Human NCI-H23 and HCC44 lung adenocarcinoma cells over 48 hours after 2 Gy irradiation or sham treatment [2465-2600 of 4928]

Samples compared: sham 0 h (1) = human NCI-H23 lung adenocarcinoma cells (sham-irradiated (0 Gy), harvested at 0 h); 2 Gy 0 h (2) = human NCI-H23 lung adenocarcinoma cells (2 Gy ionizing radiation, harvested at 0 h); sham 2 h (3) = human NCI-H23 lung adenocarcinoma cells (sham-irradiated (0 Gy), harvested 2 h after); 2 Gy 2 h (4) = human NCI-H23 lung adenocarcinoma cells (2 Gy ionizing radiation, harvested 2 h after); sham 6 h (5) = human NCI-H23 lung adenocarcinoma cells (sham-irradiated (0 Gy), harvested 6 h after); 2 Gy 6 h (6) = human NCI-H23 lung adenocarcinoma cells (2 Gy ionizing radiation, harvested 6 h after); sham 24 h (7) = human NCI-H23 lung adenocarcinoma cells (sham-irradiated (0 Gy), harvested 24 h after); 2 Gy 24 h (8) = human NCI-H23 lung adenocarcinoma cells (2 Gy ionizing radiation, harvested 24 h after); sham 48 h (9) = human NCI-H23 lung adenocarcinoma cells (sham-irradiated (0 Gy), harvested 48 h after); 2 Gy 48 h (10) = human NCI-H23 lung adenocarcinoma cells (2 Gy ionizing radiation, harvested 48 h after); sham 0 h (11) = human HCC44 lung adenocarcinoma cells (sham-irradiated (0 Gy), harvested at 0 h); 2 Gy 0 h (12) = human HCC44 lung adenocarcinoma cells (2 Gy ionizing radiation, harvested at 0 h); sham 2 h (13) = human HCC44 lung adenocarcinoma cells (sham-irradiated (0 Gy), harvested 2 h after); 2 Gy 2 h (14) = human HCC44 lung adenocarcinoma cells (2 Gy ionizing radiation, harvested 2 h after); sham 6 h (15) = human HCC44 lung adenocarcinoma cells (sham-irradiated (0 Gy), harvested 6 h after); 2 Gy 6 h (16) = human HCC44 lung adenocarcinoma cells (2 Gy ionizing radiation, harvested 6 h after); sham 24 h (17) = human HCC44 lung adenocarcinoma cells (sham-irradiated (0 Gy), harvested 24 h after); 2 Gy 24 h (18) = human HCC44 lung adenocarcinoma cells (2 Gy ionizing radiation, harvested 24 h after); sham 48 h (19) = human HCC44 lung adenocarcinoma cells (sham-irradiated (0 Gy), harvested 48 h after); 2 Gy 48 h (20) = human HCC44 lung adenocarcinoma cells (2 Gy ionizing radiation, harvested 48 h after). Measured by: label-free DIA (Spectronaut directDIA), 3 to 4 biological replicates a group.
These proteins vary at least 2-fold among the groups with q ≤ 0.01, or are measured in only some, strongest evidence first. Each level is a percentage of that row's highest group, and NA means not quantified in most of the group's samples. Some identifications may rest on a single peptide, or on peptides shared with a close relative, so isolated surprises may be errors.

gene	name	sham 0 h (1)	2 Gy 0 h (2)	sham 2 h (3)	2 Gy 2 h (4)	sham 6 h (5)	2 Gy 6 h (6)	sham 24 h (7)	2 Gy 24 h (8)	sham 48 h (9)	2 Gy 48 h (10)	sham 0 h (11)	2 Gy 0 h (12)	sham 2 h (13)	2 Gy 2 h (14)	sham 6 h (15)	2 Gy 6 h (16)	sham 24 h (17)	2 Gy 24 h (18)	sham 48 h (19)	2 Gy 48 h (20)
WDR44	WD repeat-containing protein 44	56	58	78	65	61	79	73	79	90	100	34	31	44	40	41	40	56	41	48	37
AP3M2	AP-3 complex subunit mu-2	83	87	90	98	85	98	93	96	97	100	48	42	51	44	45	44	46	45	35	41
NDUFB2	NADH dehydrogenase [ubiquinone] 1 beta subcomplex subunit 2, mitochondrial	51	50	41	44	41	43	42	39	26	39	86	100	60	59	79	71	55	74	78	71
TOR1B	Torsin-1B	66	62	50	58	63	56	44	44	46	44	91	100	79	85	85	80	63	73	71	77
DERPC	Decreased expression in renal and prostate cancer protein	47	60	36	35	64	34	33	21	33	37	100	91	67	72	84	82	54	76	99	71
DBNL	Drebrin-like protein	78	85	93	85	80	97	100	96	94	92	46	46	37	41	44	36	51	38	42	33
CETN2	Centrin-2	100	65	92	51	56	81	83	70	69	69	28	25	31	29	32	28	37	29	36	23
MCAT	Malonyl-CoA-acyl carrier protein transacylase, mitochondrial	65	68	45	57	58	47	49	45	44	44	97	93	80	80	78	81	78	90	83	100
ECT2	Protein ECT2	42	43	48	60	55	58	44	59	35	37	68	74	91	82	64	100	48	66	47	63
SYNPO	Synaptopodin	55	34	25	28	22	23	28	16	17	11	83	86	41	57	68	65	42	100	48	34
ZFYVE21	Zinc finger FYVE domain-containing protein 21	36	48	19	53	42	30	33	39	42	50	93	65	100	74	86	88	83	85	66	71
TBCB	Tubulin-folding cofactor B	56	59	77	73	70	79	85	93	100	88	35	37	36	37	37	38	57	32	42	31
GOLPH3	Golgi phosphoprotein 3	49	51	47	48	53	51	48	44	48	45	86	87	94	89	100	96	81	96	98	92
PIP4K2A	Phosphatidylinositol 5-phosphate 4-kinase type-2 alpha	53	55	46	52	57	42	41	46	55	49	86	98	84	83	89	97	83	97	76	100
PTER	N-acetyltaurine hydrolase	45	43	55	72	48	65	72	81	100	91	19	18	25	24	22	25	37	21	32	23
SEC11C	Signal peptidase complex catalytic subunit SEC11C	61	55	46	52	52	49	40	43	41	44	100	95	82	86	82	83	55	65	47	54
EIF4H	Eukaryotic translation initiation factor 4H	38	43	52	49	44	44	45	41	40	46	64	72	83	85	82	77	91	73	100	78
GLRX5	Glutaredoxin-related protein 5, mitochondrial	41	55	38	34	41	36	35	31	30	30	56	46	52	60	61	63	68	67	100	71
DDRGK1	DDRGK domain-containing protein 1	49	50	47	39	43	43	44	33	44	48	81	76	70	74	76	73	90	88	100	90
MYBBP1A	Myb-binding protein 1A	86	65	86	60	90	81	97	100	100	85	39	41	40	37	44	37	59	56	66	82
PLK1	Serine/threonine-protein kinase PLK1	55	58	57	69	70	78	57	100	35	56	52	54	59	66	54	89	34	54	31	37
TBCC	Tubulin-specific chaperone C	81	73	97	100	85	94	93	81	85	92	45	50	34	41	44	38	46	48	46	27
B4GALT6	Beta-1,4-galactosyltransferase 6	97	100	76	76	81	75	72	63	53	69	62	68	56	53	45	58	28	32	38	38
FIBP	Acidic fibroblast growth factor intracellular-binding protein	73	69	70	78	80	79	82	100	97	83	49	48	47	54	50	53	55	50	56	63
RIPK1	Receptor-interacting serine/threonine-protein kinase 1	84	85	92	92	87	97	90	100	90	86	53	57	64	64	60	61	64	53	38	38
DIP2B	Disco-interacting protein 2 homolog B	51	54	44	53	58	44	45	48	56	49	80	93	97	91	91	100	81	94	78	82
FARSA	Phenylalanine--tRNA ligase alpha subunit	45	49	45	52	49	48	49	53	57	54	90	86	100	86	85	96	82	81	72	82
SLCO2A1	Solute carrier organic anion transporter family member 2A1	12	17	33	31	24	19	26	15	27	64	100	89	75	88	70	91	74	79	86	77
DKK1	Dickkopf-related protein 1	80	82	65	63	49	53	61	49	28	27	76	85	52	70	100	93	60	93	87	80
MYL7	Myosin regulatory light chain 2, atrial isoform	27	30	35	27	26	31	29	30	38	34	76	62	81	66	67	65	89	99	81	100
GINS3	DNA replication complex GINS protein PSF3	65	69	95	78	70	100	89	84	79	95	29	31	37	36	37	32	57	30	46	28
NDUFA8	NADH dehydrogenase [ubiquinone] 1 alpha subcomplex subunit 8	53	67	44	42	47	46	44	41	34	39	81	79	66	74	79	80	86	86	100	88
CCDC9B	Coiled-coil domain-containing protein 9B	NA	16	NA	12	44	20	NA	NA	NA	NA	85	100	82	76	90	73	70	88	97	59
YY1AP1	YY1-associated protein 1	92	86	91	90	100	85	85	88	82	75	46	49	51	59	50	60	48	54	56	62
GLG1	Golgi apparatus protein 1	51	51	42	42	45	44	49	48	55	50	98	98	79	82	93	94	88	100	90	89
DHX57	Putative ATP-dependent RNA helicase DHX57	71	68	78	86	78	77	80	88	100	91	52	53	61	54	49	59	43	50	40	50
NCOA5	Nuclear receptor coactivator 5	100	43	27	27	33	30	45	24	21	14	20	36	13	19	24	14	14	23	12	13
AAGAB	Alpha- and gamma-adaptin-binding protein p34	70	67	100	75	74	80	80	82	76	94	26	32	31	36	32	34	35	23	28	31
TMEM70	Transmembrane protein 70, mitochondrial	61	65	46	52	63	50	48	49	44	44	100	90	91	99	90	100	86	97	94	99
CYTH1	Cytohesin-1	81	85	81	98	91	100	98	96	77	78	51	49	48	51	49	47	44	40	42	42
EXTL2	Exostosin-like 2	69	65	49	57	59	54	44	41	42	38	100	98	88	92	88	87	79	93	75	87
FOCAD	Focadhesin	36	38	43	52	41	50	45	53	49	59	64	63	97	74	91	83	100	73	73	70
NOMO2	BOS complex subunit NOMO2	66	66	58	58	62	58	48	49	48	47	100	96	83	88	90	93	72	84	85	85
SHKBP1	SH3KBP1-binding protein 1	47	45	46	42	46	47	60	47	58	54	100	83	87	89	94	88	73	84	94	84
HDAC4	Histone deacetylase 4	66	67	74	84	88	100	90	91	84	81	23	40	66	45	50	68	42	36	38	23
CBFB	Core-binding factor subunit beta	49	42	58	56	51	53	52	56	39	44	85	98	81	82	100	85	76	81	72	64
SACS	Sacsin	42	41	46	57	49	48	42	48	46	54	83	85	100	83	80	95	61	64	46	56
EMSY	BRCA2-interacting transcriptional repressor EMSY	99	100	74	70	91	76	82	79	83	53	47	41	37	48	43	35	41	50	40	39
TAF5	Transcription initiation factor TFIID subunit 5	100	81	82	66	73	83	92	76	83	86	59	51	36	50	46	41	43	60	52	45
GPR39	G-protein coupled receptor 39	81	73	74	49	100	84	87	73	66	69	25	NA	19	34	18	26	22	23	24	19
MYH14	Myosin-14	25	27	25	29	30	26	30	43	43	42	83	71	82	62	47	71	57	70	50	100
ELP4	Elongator complex protein 4	48	49	73	65	52	65	78	79	84	100	31	28	39	44	33	33	48	32	39	30
TRMU	Mitochondrial tRNA-specific 2-thiouridylase 1	89	82	61	74	79	62	50	55	40	39	100	92	81	78	70	84	65	77	74	88
CSTF3	Cleavage stimulation factor subunit 3	89	53	44	41	41	51	56	43	33	26	100	95	94	95	99	91	71	89	79	81
SNX25	Sorting nexin 25	NA	15	NA	24	11	NA	NA	NA	10	NA	48	100	73	64	56	55	53	58	35	57
IPO7	Importin-7	65	60	81	80	65	84	83	89	100	93	41	43	41	43	41	46	54	39	42	39
LPXN	Leupaxin	NA	NA	NA	NA	NA	NA	NA	NA	NA	NA	100	99	83	81	90	95	81	78	60	56
COL7A1	Collagen alpha-1(VII) chain	21	8	NA	NA	8	16	24	13	NA	25	100	87	69	78	89	84	64	78	70	62
PRELID3B	PRELI domain containing protein 3B	100	97	65	83	84	66	97	94	35	38	55	52	48	81	46	56	41	10	30	28
RBM5	RNA-binding protein 5	100	57	46	54	48	46	56	38	20	21	65	79	53	63	65	56	49	81	54	47
MTRF1	Peptide chain release factor 1, mitochondrial	42	40	32	41	39	30	34	38	48	44	79	70	61	66	63	71	59	66	79	100
ZNF264	Zinc finger protein 264	35	61	48	67	47	62	70	68	61	64	18	4	65	67	59	100	57	63	20	73
MFHAS1	Malignant fibrous histiocytoma-amplified sequence 1	18	17	30	27	33	26	26	34	19	52	30	39	66	51	63	73	42	55	100	64
UTP25	U3 small nucleolar RNA-associated protein 25 homolog	100	58	79	68	57	60	63	62	48	50	35	37	33	35	31	31	34	29	25	23
NOP9	Nucleolar protein 9	64	40	50	51	49	48	57	51	53	43	84	85	100	87	86	94	88	90	72	85
P3H1	Prolyl 3-hydroxylase 1	60	57	45	49	52	48	46	42	49	45	100	93	82	88	84	87	79	87	68	70
PEF1	Peflin	30	38	36	31	27	32	30	32	25	33	100	66	94	58	86	78	67	46	47	26
LAMB1	Laminin subunit beta-1	51	53	45	43	45	45	48	46	48	49	100	92	84	87	93	97	76	81	79	82
NAAA	N-acylethanolamine-hydrolyzing acid amidase	49	58	49	48	49	52	44	40	36	49	100	99	92	81	89	97	88	85	100	97
GATAD2B	Transcriptional repressor p66-beta	100	81	87	55	69	65	78	69	73	63	51	45	38	47	49	38	43	51	46	39
REXO4	RNA exonuclease 4	72	27	17	34	34	31	34	27	37	23	70	100	68	60	86	87	80	92	75	96
MTM1	Myotubularin	85	90	72	79	88	77	83	89	100	97	50	57	50	57	55	58	50	48	48	49
PEA15	Astrocytic phosphoprotein PEA-15	56	61	82	72	50	100	81	84	73	89	36	25	32	34	33	31	45	30	35	27
DNAJC19	Mitochondrial import inner membrane translocase subunit TIM14	89	100	80	67	81	79	79	76	76	80	43	44	37	45	43	42	42	52	62	55
ACAT1	Acetyl-CoA acetyltransferase, mitochondrial	100	90	71	74	88	76	75	77	97	86	44	45	37	41	42	40	41	46	50	55
ALDH5A1	Succinate-semialdehyde dehydrogenase, mitochondrial	97	100	74	79	95	75	74	81	91	78	35	43	40	44	39	42	50	47	57	72
GPSM2	G-protein-signaling modulator 2	68	59	66	96	88	67	79	100	82	97	NA	NA	35	37	32	32	31	32	28	29
OCRL	Inositol polyphosphate 5-phosphatase OCRL	75	71	61	67	74	70	81	88	100	93	53	55	53	50	50	49	48	49	47	54
AARSD1	Alanyl-tRNA editing protein Aarsd1	62	63	76	82	70	84	87	99	94	100	36	37	41	38	38	41	56	35	47	37
CAPZA1	F-actin-capping protein subunit alpha-1	66	72	91	78	71	92	93	100	95	92	40	37	47	48	45	43	53	43	45	40
FCHSD1	F-BAR and double SH3 domains protein 1	21	29	13	19	21	22	24	28	37	31	100	8	NA	13	NA	14	17	9	NA	12
TTLL12	Tubulin--tyrosine ligase-like protein 12	28	26	33	45	28	40	40	45	50	44	65	58	65	53	64	65	100	60	72	58
SCAPER	S phase cyclin A-associated protein in the endoplasmic reticulum	71	56	45	91	79	92	70	100	60	91	36	42	74	NA	NA	32	38	44	18	49
HSD17B10	3-hydroxyacyl-CoA dehydrogenase type-2	100	98	85	80	89	87	75	78	75	82	51	49	37	46	43	44	39	46	53	51
NOC2L	Nucleolar complex protein 2 homolog	100	67	79	78	71	66	65	63	46	40	77	70	68	70	71	74	53	63	36	39
UBA3	NEDD8-activating enzyme E1 catalytic subunit	46	43	60	62	48	67	71	84	100	88	30	31	27	29	29	30	52	26	38	28
FAM241B	Protein FAM241B	66	100	72	70	58	56	50	45	45	49	25	NA	24	30	22	26	20	18	19	20
TMEM230	Transmembrane protein 230	41	38	47	39	33	36	37	33	28	29	82	93	81	68	79	89	79	79	98	100
NUDT9	ADP-ribose pyrophosphatase, mitochondrial	89	100	89	82	89	76	83	79	89	84	43	47	48	56	48	47	58	49	59	52
SP110	Sp110 nuclear body protein	40	33	39	46	35	38	34	36	36	35	71	78	88	69	71	66	93	100	59	93
ANXA4	Annexin A4	72	100	71	53	51	63	62	69	54	65	78	72	55	55	56	60	30	28	27	23
POGK	Pogo transposable element with KRAB domain	76	67	75	72	76	79	80	87	100	89	49	46	59	58	52	57	42	49	42	44
ATRN	Attractin	40	52	38	36	39	36	44	42	47	46	75	73	67	70	69	78	80	80	100	83
USP7	Ubiquitin carboxyl-terminal hydrolase 7	77	73	87	81	84	90	98	99	100	99	52	48	59	59	52	55	65	55	55	46
COQ5	2-methoxy-6-polyprenyl-1,4-benzoquinol methylase, mitochondrial	97	100	69	77	94	74	73	73	81	72	59	54	55	59	44	49	47	53	45	58
HIBADH	3-hydroxyisobutyrate dehydrogenase, mitochondrial	36	41	32	29	32	27	33	31	40	37	55	51	39	49	49	44	57	58	100	69
VPS13D	Intermembrane lipid transfer protein VPS13D	68	63	63	66	76	65	67	80	100	94	33	29	44	45	36	43	41	45	56	66
DECR2	Peroxisomal 2,4-dienoyl-CoA reductase [(3E)-enoyl-CoA-producing]	48	50	37	43	46	38	41	42	42	40	67	68	55	56	66	66	60	73	86	100
SMOX	Spermine oxidase	NA	NA	NA	NA	NA	NA	NA	NA	NA	NA	15	9	35	NA	37	17	63	34	52	100
TPP2	Tripeptidyl-peptidase 2	32	29	34	45	33	41	43	52	56	56	66	58	82	63	68	75	100	62	86	68
LXN	Latexin	34	35	NA	63	54	39	37	40	NA	15	80	60	82	58	60	65	79	62	73	100
COL3A1	Collagen alpha-1(III) chain	79	59	NA	41	47	41	100	24	NA	NA	54	81	55	37	32	28	22	23	15	20
CLDN4	Claudin-4	NA	NA	NA	NA	NA	NA	NA	NA	NA	NA	46	51	42	60	57	55	68	58	100	89
UQCC3	Ubiquinol-cytochrome-c reductase complex assembly factor 3	67	55	48	48	54	46	43	41	31	40	96	89	73	81	100	81	73	78	77	71
EMC7	Endoplasmic reticulum membrane protein complex subunit 7	72	72	65	65	70	63	50	48	47	45	92	100	82	84	90	86	73	74	76	85
TECPR1	Tectonin beta-propeller repeat-containing protein 1	57	66	53	64	56	59	62	64	100	72	30	47	51	34	NA	31	36	NA	NA	20
CC2D1B	Coiled-coil and C2 domain-containing protein 1B	91	83	82	87	90	100	96	96	99	97	51	50	60	54	57	54	62	48	52	52
SELENOT	Thioredoxin reductase-like selenoprotein T	92	100	88	79	93	85	75	71	71	67	95	78	82	89	79	89	64	68	44	43
DDOST	Dolichyl-diphosphooligosaccharide--protein glycosyltransferase 48 kDa subunit	64	66	53	57	61	55	49	48	49	47	100	97	82	85	87	86	76	87	86	92
CA12	Carbonic anhydrase 12	NA	NA	NA	NA	NA	NA	NA	NA	NA	NA	59	53	44	57	49	54	66	72	100	100
MARK3	MAP/microtubule affinity-regulating kinase 3	44	41	36	49	47	36	34	38	36	31	85	100	65	65	59	72	53	67	47	56
ABHD16A	Phosphatidylserine lipase ABHD16A	100	97	72	85	95	78	73	74	83	70	63	63	54	60	51	54	43	47	44	54
BLTP2	Bridge-like lipid transfer protein family member 2	52	54	46	56	55	44	45	46	53	51	96	90	94	87	83	95	81	92	81	100
WDR37	WD repeat-containing protein 37	66	73	81	81	80	79	84	94	95	100	35	39	54	45	42	41	46	39	49	49
FBLN1	Fibulin-1	27	41	29	31	30	44	30	34	20	25	79	55	100	62	71	73	44	54	38	44
ARHGEF12	Rho guanine nucleotide exchange factor 12	62	67	73	73	69	82	83	87	100	99	45	49	56	57	50	53	57	50	56	55
MYO5A	Unconventional myosin-Va	34	35	30	42	28	37	40	45	34	41	97	100	73	67	75	79	57	75	54	61
FRRS1	Ferric-chelate reductase 1	54	37	23	32	23	27	34	30	17	NA	100	70	68	76	62	53	62	62	71	62
CCDC102A	Coiled-coil domain-containing protein 102A	86	80	100	71	69	80	81	78	56	82	NA	NA	NA	54	26	32	25	28	48	43
ISY1	Pre-mRNA-splicing factor ISY1 homolog	100	67	90	45	52	61	61	51	45	57	32	40	29	33	31	29	34	34	44	24
POTEI	POTE ankyrin domain family member I	66	58	85	73	56	84	97	91	86	100	42	45	46	30	52	32	36	40	16	25
IRF9	Interferon regulatory factor 9	52	37	41	39	50	57	50	47	87	100	NA	NA	31	28	13	NA	22	NA	35	33
FAM8A1	Protein FAM8A1	77	81	73	65	76	73	71	80	100	83	44	45	43	46	43	49	48	53	65	72
RAB23	Ras-related protein Rab-23	55	60	44	53	60	53	48	51	55	52	92	100	85	90	84	90	76	83	77	86
NPEPL1	Probable aminopeptidase NPEPL1	41	33	44	48	41	52	52	59	71	88	53	38	66	56	46	58	63	58	100	98
GALK1	Galactokinase	41	40	58	60	53	61	63	78	100	98	29	34	29	29	27	32	45	24	41	33
NUDT19	Acyl-coenzyme A diphosphatase NUDT19	57	52	39	51	51	48	41	43	44	40	76	82	73	77	74	72	73	80	88	100
CPOX	Oxygen-dependent coproporphyrinogen-III oxidase, mitochondrial	52	54	52	46	45	46	41	43	51	52	92	91	99	95	92	96	100	83	82	80
POP1	Ribonucleases P/MRP protein subunit POP1	50	43	57	65	56	57	56	61	63	56	90	100	94	80	98	97	93	98	85	93
EMB	Embigin	31	36	47	34	35	23	22	18	28	50	86	78	100	69	75	100	87	96	97	72
AP2A2	AP-2 complex subunit alpha-2	56	59	44	58	54	54	53	52	52	50	98	97	91	89	100	96	82	96	86	99
AP3S1	AP-3 complex subunit sigma-1	39	42	49	53	41	45	48	47	51	53	82	93	100	80	78	76	88	69	73	72
LPAR1	Lysophosphatidic acid receptor 1	23	24	17	25	22	20	24	30	38	37	52	42	35	29	38	37	62	86	91	100
AFDN	Afadin	49	51	49	57	55	55	63	63	66	62	69	65	66	65	62	59	77	83	100	96
SENP1	Sentrin-specific protease 1	100	78	84	92	84	67	80	79	76	66	67	65	52	62	63	66	43	53	24	38
MAK16	Protein MAK16 homolog	100	31	26	28	30	24	41	30	29	23	12	28	9	12	18	13	11	18	11	13